Proteome of mouse bone marrow-derived macrophages polarized to M1-like or M2-like states, and M2-like cells exposed to a pH-gated TLR7/8 nanoadjuvant

Bone marrow cells from C57BL/6 mice were grown into macrophages with M-CSF. They were then polarized for a day either with LPS plus interferon-γ toward an inflammatory M1-like state, or with IL-4 toward an alternatively activated M2-like state. A third set of IL-4-polarized cells was then treated with PGN4.9, a polymer nanoparticle that disassembles only at the strongly acidic pH of M2-like macrophage lysosomes. There it releases the imidazoquinoline TLR7/8 agonist IMDQ through a cathepsin-cleavable peptide linker, and the study intends this to push the cells toward an M1-like phenotype.

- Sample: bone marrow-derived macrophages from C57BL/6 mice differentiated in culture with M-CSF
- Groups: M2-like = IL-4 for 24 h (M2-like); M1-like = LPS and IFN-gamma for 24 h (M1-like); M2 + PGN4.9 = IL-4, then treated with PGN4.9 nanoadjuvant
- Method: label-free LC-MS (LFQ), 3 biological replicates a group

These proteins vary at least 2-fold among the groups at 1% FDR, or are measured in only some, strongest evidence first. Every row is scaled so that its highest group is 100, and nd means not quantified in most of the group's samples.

symbol,name,M2-like,M1-like,M2 + PGN4.9
Ptgs2,Prostaglandin G/H synthase 2,2,nd,100
Arg1,Arginase-1,100,8,80
Hvcn1,Voltage-gated hydrogen channel 1,12,5,100
Slc7a2,Cationic amino acid transporter 2,nd,9,100
Acsl1,Long-chain-fatty-acid--CoA ligase 1,17,100,78
Sqstm1,Sequestosome-1,11,19,100
Acod1,Cis-aconitate decarboxylase,22,58,100
Cd14,Monocyte differentiation antigen CD14,14,100,72
Serpinb2,"Plasminogen activator inhibitor 2, macrophage",nd,16,100
Fabp3,"Fatty acid-binding protein, heart",16,22,100
Lipa,Lysosomal acid lipase/cholesteryl ester hydrolase,100,47,25
Mrc1,Macrophage mannose receptor 1,100,nd,24
Ampd3,AMP deaminase 3,21,35,100
Parp14,Protein mono-ADP-ribosyltransferase PARP14,29,95,100
Cd36,Platelet glycoprotein 4,100,32,38
Tmsb4x,Thymosin beta-4,34,82,100
Rpl21,Large ribosomal subunit protein eL21,32,93,100
Npm1,Nucleophosmin,84,100,33
Ifit1,Antiviral innate immune response effector IFIT1,33,100,67
Lrp1,Prolow-density lipoprotein receptor-related protein 1,100,85,34
Gpnmb,Transmembrane glycoprotein NMB,100,63,39
Anxa4,Annexin A4,100,36,56
Prdx5,"Peroxiredoxin-5, mitochondrial",38,100,76

The mannose receptor Mrc1 (CD206), Cd36, Gpnmb and lysosomal acid lipase are highest in IL-4 macrophages, while interferon-response Ifit1 and Cd14 peak in LPS/IFN-γ cells. After nanoadjuvant treatment, Mrc1 falls to about a quarter of its IL-4 level, and TLR-inducible proteins rise to their highest levels, including Ptgs2 (COX-2), Acod1, Serpinb2 and Sqstm1. Arginase-1 stays near its IL-4 level in the treated cells, so these cells look like a mixed state with an inflammatory response on top of an IL-4 background, rather than a copy of M1 macrophages.